Whole-lens proteome of wild-type and βB3-crystallin-deficient mice from birth to three months [1-264 of 1320]

Whole lenses were pooled from C57BL/6 mice at birth, 3 weeks, 6 weeks and 3 months of age. At each age, wild-type animals were compared with mice in which CRISPR/Cas9 deletion of the Crybb3 promoter abolishes βB3-crystallin, one of the lens's main structural proteins. The lens is made of a thin anterior epithelium over a bulk of fiber cells that pack in crystallins and lose their nuclei and organelles as they mature, so the lens proteome becomes increasingly crystallin-dominated with age.

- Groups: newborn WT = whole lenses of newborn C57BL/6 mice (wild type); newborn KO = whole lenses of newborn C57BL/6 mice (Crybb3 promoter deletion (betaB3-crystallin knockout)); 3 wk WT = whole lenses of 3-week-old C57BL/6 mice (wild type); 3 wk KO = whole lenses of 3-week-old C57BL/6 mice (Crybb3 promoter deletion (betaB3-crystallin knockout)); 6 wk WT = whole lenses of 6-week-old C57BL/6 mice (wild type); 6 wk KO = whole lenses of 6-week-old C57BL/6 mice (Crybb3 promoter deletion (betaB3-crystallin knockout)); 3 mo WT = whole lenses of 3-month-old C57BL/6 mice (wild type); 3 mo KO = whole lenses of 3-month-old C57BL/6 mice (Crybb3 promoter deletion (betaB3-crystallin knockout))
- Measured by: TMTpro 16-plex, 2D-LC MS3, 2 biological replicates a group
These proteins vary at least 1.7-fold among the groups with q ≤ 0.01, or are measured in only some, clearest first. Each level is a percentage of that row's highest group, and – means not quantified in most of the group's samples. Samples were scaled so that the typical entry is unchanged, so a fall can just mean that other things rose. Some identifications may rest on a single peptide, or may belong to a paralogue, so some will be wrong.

gene	newborn WT	newborn KO	3 wk WT	3 wk KO	6 wk WT	6 wk KO	3 mo WT	3 mo KO
Crybb2	<1	<1	32	28	81	59	100	89
Lgsn	1	2	20	14	49	44	98	100
Iqsec1	1	2	26	28	85	63	100	91
Crygs	2	2	42	46	85	77	100	90
Fabp5	5	4	57	57	96	92	100	97
Crybb3	38	4	89	10	85	7	100	2
Clic5	4	5	65	64	89	89	100	96
Hspb1	2	4	45	93	90	98	100	91
Cryab	3	6	35	44	72	76	89	100
Tefm	4	4	37	32	87	60	100	98
Tinagl1	2	4	31	31	82	59	100	75
Grifin	6	9	38	44	85	77	100	83
Gclc	9	10	44	54	91	85	95	100
Dbi	6	7	31	34	81	76	100	86
Lgals1	9	9	25	22	66	48	100	87
Aqp5	7	8	27	29	85	39	100	73
Ctsl	2	16	26	29	43	50	63	100
Myo16	5	1	30	24	89	55	100	80
Lgals3	9	12	31	34	78	71	100	88
Crygc	9	11	62	61	89	75	100	87
Ces5a	5	3	15	18	100	39	88	58
Gstm2	10	10	46	49	73	83	82	100
Gpd1	11	13	50	56	81	79	100	98
S100a6	4	4	32	37	71	55	100	78
Engase	14	2	38	–	100	60	–	80
Fat4	11	12	50	54	93	75	100	85
Prdx5	15	15	49	52	74	79	91	100
Pygl	17	18	57	63	81	86	100	97
Serpinb6	14	14	36	46	56	63	87	100
Uchl1	17	19	59	53	94	78	100	93
Aldh3a1	8	6	33	14	60	53	69	100
Ablim1	12	14	58	71	100	90	96	84
Csrp1	15	16	52	63	85	84	93	100
Anxa3	18	18	55	53	89	90	100	95
Pcbd1	17	22	46	52	66	69	100	92
Crygb	13	14	65	63	92	69	100	84
Park7	18	21	48	55	78	81	95	100
Aldoc	20	22	75	82	100	100	90	96
Rubcnl	9	8	35	42	57	47	100	97
Agpat3	14	14	44	53	95	88	98	100
Btf3	100	96	36	35	17	22	14	14
Ass1	18	20	74	80	89	100	95	92
Cox5b	100	78	37	33	15	18	9	7
H1f10	100	57	18	12	7	8	5	5
Ahnak	16	19	79	89	100	99	84	73
Rbp1	20	14	49	46	85	88	86	100
Igf2r	100	92	33	23	19	18	22	16
Cryba2	14	19	53	56	85	72	100	80
Gstm1	23	22	58	64	76	81	84	100
H1-0	100	81	41	31	18	19	11	13
Kctd12	16	21	41	49	78	85	91	100
Ckm	13	13	71	50	100	99	97	78
Dmxl1	8	13	40	38	59	51	82	100
Thoc1	17	17	48	49	89	93	100	89
Fn3k	26	17	55	38	75	62	100	81
Hmox1	17	36	97	100	64	62	45	35
Trip12	100	93	51	32	43	34	8	25
Gpd1l	19	19	62	69	80	78	94	100
Anxa2	24	23	58	66	81	90	100	95
Lctl	19	18	48	49	84	75	100	92
Niban2	12	13	44	37	83	70	100	78
Cryba1	16	23	52	62	79	82	92	100
Mybbp1a	100	70	24	21	20	11	5	6
Hmga2	100	96	34	20	19	21	17	18
Nono	18	22	52	64	80	88	92	100
Ndrg1	16	20	84	90	90	100	78	73
Gm11639	10	8	75	68	93	95	100	85
Timm13	100	69	34	29	12	14	8	10
Pacsin3	25	20	80	66	100	70	83	58
Cryba4	19	24	62	67	86	75	100	88
Pdcd10	16	15	31	25	63	39	100	47
Jpt2	100	78	44	41	30	29	18	16
Ssb	100	76	33	22	21	21	16	15
Sgta	100	98	42	40	26	21	13	13
Pstpip2	11	21	73	100	74	66	33	28
Mip	23	26	51	55	77	72	100	87
B3gnt5	20	25	44	53	62	79	85	100
Sfr1	100	94	43	35	21	22	8	13
Stambpl1	19	29	70	100	86	89	74	73
Crygd	15	21	75	73	89	84	100	88
Slc25a39	12	14	41	37	65	65	100	90
Srrm2	100	95	36	28	21	23	11	20
Ppl	15	19	80	78	100	91	77	71
Lrrc59	100	81	39	32	23	25	21	22
Tp53bp1	100	90	45	36	27	25	20	12
Cryaa	16	24	55	61	82	86	95	100
Atp5f1e	100	75	33	23	16	16	9	14
Rpn2	100	97	48	39	30	32	23	24
Dnase2b	21	23	59	57	73	70	100	96
Pcna	100	54	22	18	14	12	10	13
Zc3h15	100	84	46	23	24	22	22	13
Cltb	24	26	61	70	100	91	95	90
Tmod2	13	17	48	49	79	82	95	100
Ptma	100	51	27	21	22	15	19	11
Stard10	19	19	50	50	75	82	93	100
Timm44	100	89	38	32	19	22	14	10
Bsg	100	76	36	26	41	18	12	13
Fmr1	100	75	41	39	32	21	9	14
Qdpr	28	24	43	42	67	69	90	100
Ctnna1	96	100	62	48	41	33	31	25
Chkb	19	18	54	53	85	62	100	97
Snrnp70	100	81	43	36	33	31	23	21
Snrpa	100	77	35	38	37	31	21	17
Lactb2	25	26	61	65	90	100	90	98
Anxa1	23	22	68	65	86	100	91	100
Ddt	25	23	53	65	77	78	88	100
Tnfaip6	14	11	30	36	67	69	100	94
Sparc	75	100	55	54	27	36	19	25
Eno3	27	32	69	72	100	86	97	85
Atp5pd	100	93	52	44	31	30	22	22
Fggy	21	24	40	44	62	65	83	100
Washc2	93	100	77	73	29	44	32	15
Trir	100	79	51	48	27	18	10	18
Alyref	100	67	33	26	19	20	16	13
Rpl5	30	30	48	44	82	69	100	99
Hmgn3	96	100	66	46	20	21	17	9
Ca2	22	14	35	30	69	64	73	100
Ptges3	93	100	51	41	29	30	22	24
Inf2	26	22	71	77	100	87	89	70
Igf2bp1	100	96	47	43	28	32	29	23
Pgam2	24	30	74	94	64	94	81	100
Hnrnpa2b1	100	83	52	44	37	36	25	26
Uba2	100	78	42	29	25	26	20	20
Ncl	100	86	45	38	28	29	23	23
Atp5po	100	85	45	37	26	27	19	21
Mthfd1l	100	100	52	39	34	27	34	25
Uqcrc1	100	78	37	30	21	19	18	18
Rida	28	31	46	56	65	74	78	100
Smad2	16	15	12	24	31	47	100	87
Dnajc8	100	65	37	30	21	15	11	16
Atp2a2	100	93	45	37	29	29	27	29
Ndufs6	100	86	44	35	33	24	20	22
Alox15	21	20	66	45	100	48	78	52
Alad	21	20	38	40	64	63	80	100
Anxa5	32	30	44	46	66	68	85	100
Adrm1	99	100	64	72	51	58	24	29
Sin3b	23	31	68	100	76	90	71	75
Capn2	31	35	58	70	81	86	96	100
Qki	99	100	46	27	24	29	18	26
Tbc1d17	25	25	50	49	67	76	94	100
Gstm5	31	37	63	78	83	91	85	100
Lmna	29	37	55	67	89	84	100	91
Ago1	18	21	59	43	100	88	99	76
Pdlim1	29	42	79	100	67	95	51	57
Lbr	100	64	26	13	17	11	–	–
Gnas	31	30	55	58	83	74	100	94
Rras2	27	29	52	56	74	80	90	100
Hnrnpu	100	78	38	31	29	28	25	27
H2az1	100	69	31	24	16	16	14	11
Smap	100	60	33	24	20	17	10	14
Nolc1	100	69	29	22	16	10	12	16
Pbld1	19	21	48	53	74	72	100	74
Dnaja1	89	100	49	43	30	32	27	26
Prdx6	25	19	26	30	46	59	64	100
Efhd2	28	27	77	96	96	100	84	88
Atp5if1	100	91	54	54	30	39	15	21
Glo1	31	33	56	65	70	85	88	100
Ddx3x	91	100	61	50	37	38	30	34
Cbx5	100	62	27	24	18	19	16	16
Pdia3	100	88	54	50	35	37	30	31
Scrn2	30	30	57	59	82	73	100	89
Me1	27	31	62	58	79	68	100	96
Gpm6b	31	24	52	57	77	78	93	100
Eif4b	100	98	75	64	45	46	31	29
Tdrd7	81	100	57	49	32	35	26	25
H1-4	100	57	20	15	13	11	8	10
Jag1	100	96	38	38	19	17	22	14
Stt3b	100	91	45	46	31	29	25	28
Acaa1a	100	92	51	40	25	29	18	26
Eef1d	96	100	81	85	50	60	32	31
Uqcrb	100	95	40	32	27	28	20	26
Flot1	29	29	60	66	80	78	100	91
Canx	100	98	54	47	33	33	26	26
Ctnna2	27	32	60	64	78	78	100	86
Sri	31	30	58	64	87	85	100	82
Plxna1	25	35	66	75	89	98	100	94
Sub1	100	75	41	33	29	30	25	28
Tpp1	100	95	28	20	19	20	15	13
Pmpca	100	100	51	47	26	32	27	30
Fkbp8	100	97	57	60	41	22	22	18
Sdhb	100	74	37	33	23	21	23	20
Hnrnpab	100	80	50	44	34	30	28	29
Pura	29	31	57	67	86	85	97	100
Gnpda2	30	36	54	62	71	80	87	100
Tnrc6b	100	95	51	42	30	35	24	24
Sptbn2	31	33	65	68	87	84	100	91
Lim2	26	31	59	58	78	70	100	98
Dynll2	29	32	64	67	83	70	100	86
Fbl	100	89	48	45	36	33	31	33
Raly	100	72	37	32	21	28	19	17
Pon2	87	100	57	42	27	35	31	27
Mdk	100	74	23	7	8	7	6	7
Igf2bp3	91	100	49	43	35	28	28	36
Atp5f1d	100	91	49	40	36	23	22	16
Tbpl1	15	22	50	43	49	62	86	100
Fah	20	22	42	42	60	67	87	100
Mapk3	33	35	62	67	88	85	95	100
Pygb	31	29	53	55	73	72	100	92
Tfam	100	79	37	24	17	19	18	16
Napepld	28	25	59	68	82	74	100	92
Ndufa11	25	27	46	54	70	83	81	100
Mras	18	15	52	49	100	65	99	91
H3c2	100	75	35	20	16	12	15	17
Caprin2	74	100	58	59	29	32	24	23
Scrn3	23	28	62	52	89	82	95	100
Ddx5	100	80	44	39	35	33	28	29
Bcl2l13	96	100	55	49	29	31	27	23
Smarcc1	100	67	73	46	60	30	59	25
Basp1	18	19	40	46	80	60	100	84
Chchd3	100	100	43	34	27	27	21	21
Ube2b	26	28	53	56	70	75	100	87
Ptpra	31	37	67	73	88	82	100	84
Ctsz	81	100	42	35	23	24	25	25
Serpinh1	100	89	49	46	29	35	27	26
Psip1	100	67	40	32	30	28	22	21
Gtf2i	100	83	42	46	26	32	23	28
St13	98	100	51	44	29	33	27	29
Tomm40	100	86	42	41	29	33	33	29
Cndp2	34	38	66	67	87	85	100	99
Dmd	96	100	63	55	25	17	14	18
Cnpy2	35	32	32	52	100	13	–	33
Praf2	100	100	44	47	29	41	18	26
Rragc	30	33	61	79	81	76	100	90
Camk2d	29	36	52	59	71	76	89	100
Atp5mk	27	24	51	57	96	85	100	92
Kdm1a	100	73	31	48	25	26	9	33
Set	100	72	36	31	21	22	17	21
Caprin1	100	80	45	35	36	32	29	31
Nedd4	100	95	59	49	39	41	35	34
Hmgn1	100	64	22	19	24	16	7	10
Npm1	100	71	36	31	29	25	25	27
Eif1	100	100	75	78	45	56	32	36
Acyp2	26	29	63	71	100	93	94	87
Tmem11	22	25	37	39	54	74	100	99
Ctsa	100	90	40	30	31	29	30	30
Sf1	100	73	38	33	33	15	22	29
Prdx1	35	36	53	59	81	78	88	100
Mtco2	100	83	36	30	28	22	22	21
Hmgn2	100	72	34	22	14	8	5	18
Gamt	31	29	54	53	93	86	100	87
Flot2	32	35	60	64	82	75	100	90
Dstn	30	39	65	70	80	92	90	100
P4ha1	100	75	50	46	34	33	30	33
Spr	36	39	61	69	83	92	88	100
Sumo2	100	84	66	68	46	51	26	35
Dcakd	100	89	39	33	27	31	37	30
Rnf113a2	100	75	43	20	26	19	11	22
Myh14	35	25	41	24	58	53	100	95
Hnrnpa0	100	61	25	18	29	22	13	10
Crim1	100	76	35	26	21	27	24	12
S100a11	28	37	84	100	61	78	74	63
Ktn1	100	83	52	44	38	42	27	28
Flnc	23	27	59	56	75	67	80	100
Kif3a	85	100	53	45	30	38	21	18
Akr1b1	40	37	71	63	85	81	100	97
Sord	30	34	55	62	79	76	92	100
Gatad2a	90	100	42	31	23	19	22	22
Nasp	100	72	36	34	27	24	26	24
Timm50	100	96	39	42	37	26	16	27
Ddx21	100	80	36	32	29	30	25	35
Calr	100	93	54	47	36	39	31	37
Acad11	25	24	56	29	83	38	100	42
Pcmt1	32	39	58	68	78	81	93	100
Faim	33	37	61	66	80	81	93	100

βB3-crystallin stays near background in knockout lenses at every age, while other crystallins (βB2, γS, γC, αB) and the lens-specific glutamine synthetase-like protein lengsin climb steeply from birth to three months in both genotypes. Proteins with nuclear, splicing, ER and sterol-synthesis roles, such as Srsf2, Rer1 and Hmgcs1, peak in newborn lenses, which fits the loss of nuclei and organelles as fiber cells mature. Because crystallins make up a growing share of total protein, other proteins appear diluted in older lenses even when the amount per lens may not fall.